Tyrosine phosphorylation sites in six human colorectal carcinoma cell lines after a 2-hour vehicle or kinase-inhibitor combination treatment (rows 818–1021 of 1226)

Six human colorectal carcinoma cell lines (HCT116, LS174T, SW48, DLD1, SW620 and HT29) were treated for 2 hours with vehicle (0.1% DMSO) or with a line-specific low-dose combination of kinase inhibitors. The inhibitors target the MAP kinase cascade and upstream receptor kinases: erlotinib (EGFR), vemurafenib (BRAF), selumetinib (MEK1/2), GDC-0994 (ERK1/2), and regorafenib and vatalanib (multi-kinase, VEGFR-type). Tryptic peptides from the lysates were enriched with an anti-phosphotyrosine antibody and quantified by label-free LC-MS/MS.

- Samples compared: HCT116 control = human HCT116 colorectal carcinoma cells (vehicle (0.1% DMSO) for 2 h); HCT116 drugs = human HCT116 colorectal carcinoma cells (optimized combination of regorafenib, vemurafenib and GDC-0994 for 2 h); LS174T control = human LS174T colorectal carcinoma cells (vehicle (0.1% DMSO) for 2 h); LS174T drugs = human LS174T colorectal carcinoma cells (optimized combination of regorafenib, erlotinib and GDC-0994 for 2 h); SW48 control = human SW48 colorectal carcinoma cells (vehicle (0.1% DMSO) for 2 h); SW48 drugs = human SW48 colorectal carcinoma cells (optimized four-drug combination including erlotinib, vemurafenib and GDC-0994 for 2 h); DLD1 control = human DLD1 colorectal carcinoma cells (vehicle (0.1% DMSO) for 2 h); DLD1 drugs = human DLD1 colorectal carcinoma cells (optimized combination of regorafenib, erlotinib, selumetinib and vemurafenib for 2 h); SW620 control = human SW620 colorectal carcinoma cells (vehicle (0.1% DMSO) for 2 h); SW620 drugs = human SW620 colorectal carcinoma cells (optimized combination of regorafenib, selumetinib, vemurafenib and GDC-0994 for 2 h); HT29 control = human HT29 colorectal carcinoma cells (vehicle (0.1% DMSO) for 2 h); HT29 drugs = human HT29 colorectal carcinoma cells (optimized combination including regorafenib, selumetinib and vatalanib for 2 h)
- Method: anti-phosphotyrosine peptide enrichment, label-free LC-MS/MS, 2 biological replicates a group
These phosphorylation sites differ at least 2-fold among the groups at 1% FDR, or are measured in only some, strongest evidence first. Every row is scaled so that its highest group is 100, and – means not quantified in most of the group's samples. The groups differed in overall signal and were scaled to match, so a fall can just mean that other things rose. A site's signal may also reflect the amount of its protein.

gene	site	accession	protein_name	HCT116 control	HCT116 drugs	LS174T control	LS174T drugs	SW48 control	SW48 drugs	DLD1 control	DLD1 drugs	SW620 control	SW620 drugs	HT29 control	HT29 drugs
FAM83F	Y107	Q8NEG4	Protein FAM83F	93	77	100	78	54	50	81	86	–	75	25	19
ANXA11	Y482	P50995	Annexin A11	19	23	24	28	86	100	17	17	26	24	34	42
ARHGAP32	Y1828	A7KAX9	Rho GTPase-activating protein 32	9	–	27	43	18	20	44	47	27	19	63	100
USP14	Y285	P54578	Ubiquitin carboxyl-terminal hydrolase 14	22	20	36	36	90	100	21	22	17	22	62	57
HSP90AA1/HSP90AB1/HSP90AB3P/…	Y197	P07900	Heat shock protein HSP 90-alpha	100	96	49	39	27	28	62	71	26	28	45	36
HSP90AA1	Y466	P07900	Heat shock protein HSP 90-alpha	35	43	17	16	54	100	12	13	–	–	–	–
MTMR8	Y257	Q96EF0	Phosphatidylinositol-3,5-bisphosphate 3-phosphatase MTMR8	17	39	100	86	–	19	–	–	32	49	63	52
PEX1	Y914	O43933	Peroxisomal ATPase PEX1	–	–	16	17	–	–	100	95	–	–	–	–
ABI2	Y371	Q9NYB9	Abl interactor 2	100	79	–	–	15	–	51	45	23	13	18	–
CASKIN2	Y826	Q8WXE0	Caskin-2	17	15	24	22	13	33	23	22	36	39	11	100
PRMT1	Y199	Q99873	Protein arginine N-methyltransferase 1	65	77	18	19	70	100	19	21	26	31	53	45
SON	Y2192	P18583	Protein SON	78	100	37	35	40	38	31	22	57	41	22	20
SUGP1	Y172	Q8IWZ8	SURP and G-patch domain-containing protein 1	–	–	16	26	28	42	40	–	47	100	–	32
PTPRK	Y858	Q15262	Receptor-type tyrosine-protein phosphatase kappa	23	13	100	66	42	59	54	54	32	26	91	98
SMAGP	Y95	Q0VAQ4	Small cell adhesion glycoprotein	35	29	70	71	100	64	18	24	37	38	43	49
RASA3	Y199	Q14644	Ras GTPase-activating protein 3	–	–	–	–	17	11	–	–	78	100	43	26
CCNH	Y302	P51946	Cyclin-H	23	37	31	41	12	24	40	31	61	100	29	12
NPDC1	Y249	Q9NQX5	Neural proliferation differentiation and control protein 1	18	19	100	95	12	14	26	19	–	–	32	44
ERCC6L	Y1200	Q2NKX8	DNA excision repair protein ERCC-6-like	18	21	28	33	18	27	26	23	69	100	27	24
CRIP2	Y198	P52943	Cysteine-rich protein 2	81	–	–	–	99	89	–	–	11	–	100	81
PCM1	Y88	Q15154	Pericentriolar material 1 protein	22	20	18	32	20	–	56	100	–	9	–	–
RAN	Y39	P62826	GTP-binding nuclear protein Ran	28	20	11	13	13	13	22	25	28	30	100	76
HSP90AB1/HSP90AB2P	Y484	P08238	Heat shock protein HSP 90-beta	90	100	30	30	–	–	–	35	21	22	27	31
ALDOA	Y223	P04075	Fructose-bisphosphate aldolase A	100	75	38	41	39	44	26	31	15	13	9	–
PKP2	Y221	Q99959	Plakophilin-2	–	–	–	–	18	30	47	100	15	17	–	12
SDCBP	Y4	O00560	Syntenin-1	10	10	22	24	48	51	25	26	24	29	89	100
LARP1	Y365	Q6PKG0	La-related protein 1	25	24	52	42	19	100	35	36	19	18	30	14
USP43	Y1099	Q70EL4	Ubiquitin carboxyl-terminal hydrolase 43	10	12	56	63	35	45	69	100	74	63	30	50
DHX9	Y748	Q08211	ATP-dependent RNA helicase A	100	66	20	26	70	100	25	25	24	30	35	34
FASN	Y470	P49327	Fatty acid synthase	63	78	98	100	16	19	47	46	35	24	32	43
CBLB	Y889	Q13191	E3 ubiquitin-protein ligase CBL-B	17	17	100	45	32	–	35	14	13	9	–	72
EIF3B	Y339	P55884	Eukaryotic translation initiation factor 3 subunit B	96	100	24	23	21	11	16	20	–	14	13	17
TC2N	Y154	Q8N9U0	Tandem C2 domains nuclear protein	–	–	47	44	40	23	15	–	–	13	98	100
CD2AP	Y88	Q9Y5K6	CD2-associated protein	14	14	33	36	–	100	45	40	42	28	28	33
SF3B2	Y806	Q13435	Splicing factor 3B subunit 2	100	–	43	69	94	79	43	19	35	34	21	–
RIPK2	Y474	O43353	Receptor-interacting serine/threonine-protein kinase 2	60	43	33	41	34	21	17	23	61	100	21	–
CLTC	Y634	Q00610	Clathrin heavy chain 1	100	94	43	46	45	61	75	76	79	93	25	28
LDHA	Y239	P00338	L-lactate dehydrogenase A chain	100	93	99	73	25	19	40	41	83	81	45	36
PKP2	S164	Q99959	Plakophilin-2	–	–	96	100	20	26	–	19	9	–	–	11
UBE2E1/UBE2E2/UBE2E3	Y77	P51965	Ubiquitin-conjugating enzyme E2 E1	100	93	21	24	54	37	37	33	25	21	19	18
PTS	Y128	Q03393	6-pyruvoyl tetrahydrobiopterin synthase	–	–	–	–	–	–	13	42	82	100	31	18
HNRNPA1/HNRNPA1L2	Y347	P09651	Heterogeneous nuclear ribonucleoprotein A1	80	100	54	62	27	21	58	55	48	58	16	16
IRS1	T446	P35568	Insulin receptor substrate 1	–	–	–	–	20	16	13	23	–	–	100	100
TRIP6	Y55	Q15654	Thyroid receptor-interacting protein 6	32	10	–	–	100	83	–	26	–	–	–	–
TAOK1	Y610	Q7L7X3	Serine/threonine-protein kinase TAO1	42	35	16	22	30	28	90	100	9	15	–	25
BCAR1	Y249	P56945	Breast cancer anti-estrogen resistance protein 1	26	41	28	28	27	37	64	77	91	89	80	100
RBM14	Y226	Q96PK6	RNA-binding protein 14	97	100	57	47	26	31	51	64	32	42	21	–
BCAR1	Y387	P56945	Breast cancer anti-estrogen resistance protein 1	24	31	32	34	25	27	66	62	56	48	90	100
KIRREL1	Y647	Q96J84	Kin of IRRE-like protein 1	17	14	29	30	–	–	46	47	50	39	55	100
PXN	Y409	P49023	Paxillin	40	50	100	87	11	–	47	67	–	35	58	77
HNRNPU	Y260	Q00839	Heterogeneous nuclear ribonucleoprotein U	40	44	43	43	39	34	41	30	81	100	29	20
BUB1B	Y404	O60566	Mitotic checkpoint serine/threonine-protein kinase BUB1 beta	36	31	33	52	33	25	26	16	100	47	91	63
MINK1	Y987	Q8N4C8	Misshapen-like kinase 1	–	–	100	96	46	67	42	35	15	22	12	15
SLC9A1	S693	P19634	Sodium/hydrogen exchanger 1	25	12	69	78	91	100	68	75	28	35	54	38
ICA1	Y262	Q05084	Islet cell autoantigen 1	–	–	51	45	100	87	29	11	–	–	26	–
SHTN1	Y24	A0MZ66	Shootin-1	24	40	42	52	22	24	61	53	84	100	31	19
EPB41L2	Y906	O43491	Band 4.1-like protein 2	10	9	23	31	13	18	29	28	28	–	–	100
MPZL2	Y210	O60487	Myelin protein zero-like protein 2	–	–	–	–	100	62	17	25	29	32	33	18
PRKAR1B	Y21	P31321	cAMP-dependent protein kinase type I-beta regulatory subunit	64	100	23	26	21	19	12	13	–	–	–	–
CTNND1	Y302	O60716	Catenin delta-1	27	17	–	10	–	–	49	52	42	48	87	100
HP1BP3	Y379	Q5SSJ5	Heterochromatin protein 1-binding protein 3	69	74	24	36	48	85	100	48	15	11	89	44
PALLD	Y1326	Q8WX93	Palladin	100	89	11	24	–	–	–	–	–	–	–	–
DDX5	Y442	P17844	Probable ATP-dependent RNA helicase DDX5	41	35	40	44	11	17	29	27	100	90	28	24
MVB12B	Y249	Q9H7P6	Multivesicular body subunit 12B	–	–	11	16	59	100	–	–	–	–	–	–
SFPQ	Y527	P23246	Splicing factor, proline- and glutamine-rich	59	53	33	42	44	47	26	25	75	100	35	27
PYGB	Y197	P11216	Glycogen phosphorylase, brain form	31	21	51	63	55	72	28	38	15	27	100	94
OCLN	Y368	Q16625	Occludin	11	14	51	57	38	14	85	100	42	34	24	64
CSTF2	Y115	P33240	Cleavage stimulation factor subunit 2	85	100	57	76	39	57	13	–	72	75	46	22
RASA1	T462	P20936	Ras GTPase-activating protein 1	9	–	31	43	75	100	15	13	20	12	17	18
ANXA2/ANXA2P2	Y24	P07355	Annexin A2	27	18	42	41	100	73	40	39	58	38	50	54
EPB41L1	Y796	Q9H4G0	Band 4.1-like protein 1	–	10	–	46	–	23	79	100	26	–	32	–
EIF3C/EIF3CL	Y884	Q99613	Eukaryotic translation initiation factor 3 subunit C	82	96	65	66	38	53	100	85	37	33	10	34
PIK3R1	Y452	P27986	Phosphatidylinositol 3-kinase regulatory subunit alpha	18	19	90	100	26	–	55	44	24	33	55	89
WIPF2	Y255	Q8TF74	WAS/WASL-interacting protein family member 2	100	41	–	–	15	–	59	47	26	19	17	13
FLOT1	Y203	O75955	Flotillin-1	–	–	53	64	–	–	22	23	16	30	89	100
ATXN2	Y290	Q99700	Ataxin-2	97	100	39	34	18	–	20	21	–	–	16	–
PDIA4	Y551	P13667	Protein disulfide-isomerase A4	40	54	15	11	97	100	–	–	–	–	32	–
SH3GLB1	Y80	Q9Y371	Endophilin-B1	37	38	46	45	40	46	40	38	100	69	14	–
LIMA1	Y287	Q9UHB6	LIM domain and actin-binding protein 1	13	18	36	41	26	33	65	41	29	35	26	100
KAZN	Y294	Q674X7	Kazrin	100	33	–	–	96	–	–	20	11	–	15	–
PCM1	Y788	Q15154	Pericentriolar material 1 protein	44	47	32	28	14	–	83	100	23	–	–	–
RIDA	Y110	P52758	2-iminobutanoate/2-iminopropanoate deaminase	69	100	–	–	–	–	–	–	–	12	–	–
INPPL1	Y1135	O15357	Phosphatidylinositol 3,4,5-trisphosphate 5-phosphatase 2	27	–	72	51	51	59	51	39	27	18	74	100
EPB41L4B	Y447	Q9H329	Band 4.1-like protein 4B	10	10	99	100	11	19	37	34	28	17	64	73
CYFIP1/CYFIP2	Y1054	Q7L576	Cytoplasmic FMR1-interacting protein 1	100	60	27	11	41	34	57	53	66	42	41	36
DHX9	Y148	Q08211	ATP-dependent RNA helicase A	40	45	44	51	20	36	32	25	87	100	29	33
FKBP4	Y161	Q02790	Peptidyl-prolyl cis-trans isomerase FKBP4	81	100	24	23	–	17	16	20	22	24	42	46
HSP90AA1	Y604	P07900	Heat shock protein HSP 90-alpha	100	92	29	30	47	50	42	44	28	29	26	17
PKP4	Y425	Q99569	Plakophilin-4	24	20	13	12	100	46	30	32	31	23	43	59
POLR2G	Y17	P62487	DNA-directed RNA polymerase II subunit RPB7	91	100	81	89	19	11	–	–	19	–	–	–
PYM1	Y49	Q9BRP8	Partner of Y14 and mago	–	49	69	68	–	63	35	41	100	91	20	20
KIF23	Y949	Q02241	Kinesin-like protein KIF23	13	100	22	21	60	–	66	65	33	22	71	–
PSMA6	Y105	P60900	Proteasome subunit alpha type-6	79	61	41	42	87	100	43	53	17	30	29	31
CPSF3	Y677	Q9UKF6	Cleavage and polyadenylation specificity factor subunit 3	100	80	25	23	36	35	20	–	25	17	17	21
EIF3G	Y70	O75821	Eukaryotic translation initiation factor 3 subunit G	–	53	93	100	70	11	59	54	–	–	40	–
GORASP1	Y198	Q9BQQ3	Golgi reassembly-stacking protein 1	12	22	23	42	–	–	40	39	–	36	74	100
ERBIN	Y1132	Q96RT1	Erbin	25	20	28	28	77	100	83	–	51	–	–	–
TLN1	Y26	Q9Y490	Talin-1	21	14	39	53	22	32	29	44	51	100	67	59
FAM83H	Y1032	Q6ZRV2	Protein FAM83H	21	13	100	55	30	43	75	47	19	–	–	13
KRT18	Y94	P05783	Keratin, type I cytoskeletal 18	23	28	58	61	22	11	45	45	56	63	60	100
RRP12	Y1251	Q5JTH9	RRP12-like protein	90	100	33	21	28	38	15	–	20	–	–	–
SUGT1	Y317	Q9Y2Z0	Protein SGT1 homolog	22	23	65	45	35	32	37	35	93	100	37	34
CXADR	Y318	P78310	Coxsackievirus and adenovirus receptor	33	22	38	35	50	38	93	100	23	23	65	95
ITGB4	Y920	P16144	Integrin beta-4	–	–	–	13	23	–	24	34	37	30	65	100
DLG5	Y1197	Q8TDM6	Disks large homolog 5	47	55	39	39	49	15	100	95	99	85	–	–
MAP4K4	Y520	O95819	Mitogen-activated protein kinase kinase kinase kinase 4	22	16	55	46	64	100	23	–	47	49	22	36
PRAG1	Y132	Q86YV5	Inactive tyrosine-protein kinase PRAG1	–	22	28	29	25	33	40	41	74	71	88	100
ERH	Y82	P84090	Enhancer of rudimentary homolog	–	–	–	–	77	100	16	20	19	17	16	20
WWC1	Y128	Q8IX03	Protein KIBRA	66	41	41	51	15	29	79	100	47	50	44	51
PPFIBP1	Y193	Q86W92	Liprin-beta-1	–	–	16	–	–	–	44	37	96	100	16	–
SRSF9	S211 and/or Y214	Q13242	Serine/arginine-rich splicing factor 9	79	71	59	63	79	68	59	59	65	100	38	26
CPSF7	Y451	Q8N684	Cleavage and polyadenylation specificity factor subunit 7	21	23	24	27	28	29	31	30	82	100	27	23
CDK1	T14	P06493	Cyclin-dependent kinase 1	100	99	25	32	89	83	12	20	28	46	57	64
HNRNPL	Y406	P14866	Heterogeneous nuclear ribonucleoprotein L	11	14	11	12	23	–	–	–	100	40	–	–
ATP2B1	Y11	P20020	Plasma membrane calcium-transporting ATPase 1	–	–	46	50	–	51	100	80	–	–	14	–
NCL	Y525	P19338	Nucleolin	100	94	24	23	47	62	29	29	30	37	36	28
DDX5	Y518	P17844	Probable ATP-dependent RNA helicase DDX5	47	56	49	55	20	25	77	47	100	91	50	34
PRPF8	Y2062	Q6P2Q9	Pre-mRNA-processing-splicing factor 8	94	100	29	34	77	66	39	31	83	82	34	29
KIRREL1	Y653	Q96J84	Kin of IRRE-like protein 1	27	15	71	48	–	–	33	27	64	43	100	76
TJP1	Y830	Q07157	Tight junction protein 1	36	21	20	20	100	95	31	53	26	18	35	31
PTPRA	Y522	P18433	Receptor-type tyrosine-protein phosphatase alpha	22	18	19	16	47	38	14	12	100	64	47	48
NSFL1C	Y95	Q9UNZ2	NSFL1 cofactor p47	43	40	24	24	54	42	38	27	97	100	23	24
PTBP3	Y127	O95758	Polypyrimidine tract-binding protein 3	47	43	85	84	29	22	53	60	100	52	28	42
HSPA1B/HSPA1A/HSPA8/…	Y41	P0DMV9	Heat shock 70 kDa protein 1B	100	95	74	72	58	57	44	46	35	28	51	49
SMC3	Y560	Q9UQE7	Structural maintenance of chromosomes protein 3	52	58	31	25	39	40	42	44	67	100	88	94
EIF4A1	Y126	P60842	Eukaryotic initiation factor 4A-I	39	26	23	29	27	100	21	22	12	18	30	17
CTNNA1/CTNNA2	Y419	P35221	Catenin alpha-1	–	24	–	–	17	16	54	59	32	29	100	90
DNAJC8	Y129	O75937	DnaJ homolog subfamily C member 8	–	–	28	–	74	99	26	24	76	100	–	20
EIF3A	Y844	Q14152	Eukaryotic translation initiation factor 3 subunit A	15	27	40	39	14	24	–	–	67	100	–	25
LMO7	Y1672	Q8WWI1	LIM domain only protein 7	–	–	36	43	80	100	17	24	59	69	56	50
TFG	Y399	Q92734	Protein TFG	68	60	52	14	20	45	84	97	43	41	86	100
LARP1	Y361	Q6PKG0	La-related protein 1	33	34	100	77	19	24	59	47	32	29	51	29
ARHGAP5	Y1091	Q13017	Rho GTPase-activating protein 5	40	58	–	14	74	100	45	58	53	23	63	19
PIK3AP1	Y570	Q6ZUJ8	Phosphoinositide 3-kinase adapter protein 1	100	26	51	53	35	50	–	–	29	12	38	49
ARHGAP32	Y1673	A7KAX9	Rho GTPase-activating protein 32	17	14	–	44	38	40	55	100	–	66	–	–
TMEM106B	Y18	Q9NUM4	Transmembrane protein 106B	20	16	84	73	72	69	47	65	80	100	41	47
RPS11	Y55	P62280	Small ribosomal subunit protein uS17	31	28	41	42	19	29	49	37	99	100	43	59
HSPD1	Y227	P10809	60 kDa heat shock protein, mitochondrial	100	88	52	45	32	40	46	46	29	32	27	34
H4C1	Y52	P62805	Histone H4	59	63	45	35	82	100	–	24	23	31	–	30
PLIN3	Y95	O60664	Perilipin-3	77	100	23	23	32	33	70	61	68	65	35	38
CBFB	Y85	Q13951	Core-binding factor subunit beta	17	12	46	38	68	35	31	22	100	90	30	28
ANXA2/ANXA2P2	Y238	P07355	Annexin A2	31	24	29	29	100	94	38	41	35	40	56	49
SLC9A8	Y563	Q9Y2E8	Sodium/hydrogen exchanger 8	13	–	25	–	100	58	23	20	39	–	70	48
HNRNPUL2	Y215	Q1KMD3	Heterogeneous nuclear ribonucleoprotein U-like protein 2	14	–	29	47	35	39	32	–	85	100	41	37
SON	Y921	P18583	Protein SON	89	100	35	39	20	–	87	56	25	27	30	–
CDV3	Y190	Q9UKY7	Protein CDV3 homolog	100	77	34	34	65	66	43	36	49	38	21	21
ATIC	Y290	P31939	Bifunctional purine biosynthesis protein ATIC	100	69	25	33	83	64	20	28	17	37	51	55
IQGAP1	Y654	P46940	Ras GTPase-activating-like protein IQGAP1	92	97	28	31	69	100	64	68	34	33	42	42
HNRNPM	Y681	P52272	Heterogeneous nuclear ribonucleoprotein M	97	–	43	35	86	100	37	27	35	31	30	22
LNPEP	Y70	Q9UIQ6	Leucyl-cystinyl aminopeptidase	–	24	85	100	88	85	42	41	48	99	36	38
DENND2B	Y501	P78524	DENN domain-containing protein 2B	–	–	–	14	81	100	50	–	53	–	–	–
CSNK1A1/CSNK1A1L	Y294	P48729	Casein kinase I isoform alpha	–	31	81	100	54	67	64	81	26	22	44	35
KIRREL1	Y721	Q96J84	Kin of IRRE-like protein 1	33	26	24	28	–	–	24	34	32	27	69	100
DNAJA2	Y128	O60884	DnaJ homolog subfamily A member 2	24	26	100	90	34	32	50	40	42	34	41	21
RGS19	Y143	P49795	Regulator of G-protein signaling 19	27	–	–	–	33	16	15	–	78	65	100	51
IRS2	Y632	Q9Y4H2	Insulin receptor substrate 2	18	22	100	88	68	83	–	–	76	82	28	38
CFL1/CFL2	Y82	P23528	Cofilin-1	37	35	54	60	28	17	48	36	100	70	81	73
ATP2B1/ATP2B2	Y1129	P20020	Plasma membrane calcium-transporting ATPase 1	–	–	18	21	17	14	38	45	26	18	45	100
PPHLN1	Y9	Q8NEY8	Periphilin-1	25	34	43	55	44	42	38	33	82	100	34	27
ABI1	Y198	Q8IZP0	Abl interactor 1	100	67	14	15	20	17	40	30	13	13	31	31
EPHB2	T590	P29323	Ephrin type-B receptor 2	–	–	97	58	32	41	22	15	100	99	–	–
MPRIP	Y267	Q6WCQ1	Myosin phosphatase Rho-interacting protein	25	29	82	67	100	67	89	81	61	55	40	38
KIRREL1	Y572	Q96J84	Kin of IRRE-like protein 1	50	34	38	40	–	–	30	41	44	48	100	91
SASH1	Y436	O94885	SAM and SH3 domain-containing protein 1	–	–	19	29	29	100	22	26	–	–	–	–
CALCOCO2	Y96	Q13137	Calcium-binding and coiled-coil domain-containing protein 2	80	100	48	63	28	36	70	94	27	36	51	37
TTYH2	Y424	Q9BSA4	Protein tweety homolog 2	63	54	21	23	94	100	–	–	41	53	–	–
ITCH	Y397	Q96J02	E3 ubiquitin-protein ligase Itchy homolog	29	26	54	49	100	85	42	34	80	66	84	97
YWHAE	Y9	P62258	14-3-3 protein epsilon	70	100	31	–	29	–	25	19	–	26	18	23
CSDE1	Y16	O75534	Cold shock domain-containing protein E1	58	100	20	23	14	31	44	40	32	41	31	25
PSMA2	Y101	P25787	Proteasome subunit alpha type-2	59	58	48	58	82	100	21	33	28	34	39	40
NUMA1	Y1774	Q14980	Nuclear mitotic apparatus protein 1	–	65	62	71	68	36	14	100	16	90	99	55
HERC1	Y4802	Q15751	Probable E3 ubiquitin-protein ligase HERC1	65	100	–	–	17	–	–	–	–	–	–	–
LAMTOR1	Y40	Q6IAA8	Ragulator complex protein LAMTOR1	–	–	56	36	22	21	40	32	89	100	66	–
PRAG1	Y489	Q86YV5	Inactive tyrosine-protein kinase PRAG1	29	36	31	41	35	54	60	66	71	73	99	100
MYH9	Y754	P35579	Myosin-9	40	49	48	46	66	89	30	–	22	26	100	93
ZDHHC20	Y312	Q5W0Z9	Palmitoyltransferase ZDHHC20	19	–	53	58	38	37	33	42	41	66	83	100
CAVIN1	Y308	Q6NZI2	Caveolae-associated protein 1	100	91	–	–	72	58	20	19	32	22	68	49
DLG1	Y399	Q12959	Disks large homolog 1	45	57	36	31	28	36	36	34	83	100	23	–
RBM12B	Y326	Q8IXT5	RNA-binding protein 12B	100	76	22	26	23	20	15	22	–	14	–	–
DDX3X	Y53	O00571	ATP-dependent RNA helicase DDX3X	100	99	83	84	55	61	95	52	74	54	33	33
FUBP1	Y58	Q96AE4	Far upstream element-binding protein 1	51	67	41	51	40	42	–	–	92	100	27	26
ZNF513	Y371	Q8N8E2	Zinc finger protein 513	100	94	30	–	40	49	52	33	–	–	66	25
PPA2	Y241	Q9H2U2	Inorganic pyrophosphatase 2, mitochondrial	61	17	36	39	100	83	53	43	32	17	26	33
DCP1B	Y191	Q8IZD4	mRNA-decapping enzyme 1B	100	68	30	24	37	30	21	19	46	26	–	–
PLEKHA7	Y1035	Q6IQ23	Pleckstrin homology domain-containing family A member 7	–	–	17	19	32	–	56	100	18	14	–	–
NT5C2	Y115	P49902	Cytosolic purine 5'-nucleotidase	17	24	30	36	16	22	24	29	30	56	100	72
PPP1R12A	Y911	O14974	Protein phosphatase 1 regulatory subunit 12A	51	62	53	60	100	95	48	43	52	50	26	36
ATP1A1	Y10	P05023	Sodium/potassium-transporting ATPase subunit alpha-1	43	41	96	100	26	28	92	83	43	46	18	39
SNRNP70	Y146	P08621	U1 small nuclear ribonucleoprotein 70 kDa	99	94	100	70	44	45	62	69	41	45	21	19
MYL6	Y86	P60660	Myosin light polypeptide 6	83	72	84	100	41	27	53	44	65	54	24	19
GMPS	Y454	P49915	GMP synthase [glutamine-hydrolyzing]	100	93	30	34	26	34	40	50	34	39	41	44
KCNE3	Y92	Q9Y6H6	Potassium voltage-gated channel subfamily E member 3	–	–	–	–	50	25	24	22	100	99	16	15
ITGB1	Y783	P05556	Integrin beta-1	45	38	86	91	41	28	62	69	36	29	80	100
SUPT6H	Y750	Q7KZ85	Transcription elongation factor SPT6	78	100	–	–	48	52	–	–	–	–	16	–
KIAA1217	Y387	Q5T5P2	Sickle tail protein homolog	–	–	–	–	72	100	43	47	–	–	17	–
KRT19	Y391	P08727	Keratin, type I cytoskeletal 19	100	79	38	36	26	23	33	29	58	47	37	35
SLC38A5	Y19	Q8WUX1	Sodium-coupled neutral amino acid transporter 5	–	–	–	–	20	18	–	–	55	100	24	29
CSRP1	Y18	P21291	Cysteine and glycine-rich protein 1	55	45	74	56	46	51	92	100	29	32	45	46
PPP1CA	Y306	P62136	Serine/threonine-protein phosphatase PP1-alpha catalytic subunit	34	28	70	63	51	41	37	33	100	67	72	87
AXIN2	Y549	Q9Y2T1	Axin-2	–	–	100	–	42	58	17	23	60	60	–	26
ERBB2	Y877	P04626	Receptor tyrosine-protein kinase erbB-2	31	23	54	69	47	46	53	100	22	22	57	74
PPP1CC/PPP1CA/PPP1CB	Y137	P36873	Serine/threonine-protein phosphatase PP1-gamma catalytic subunit	83	66	38	30	93	100	24	23	37	46	32	35
PDZK1IP1	Y99	Q13113	PDZK1-interacting protein 1	–	–	79	100	–	–	–	–	–	–	19	27
UBAP2L	Y858	Q14157	Ubiquitin-associated protein 2-like	78	85	45	41	38	23	100	52	30	21	27	18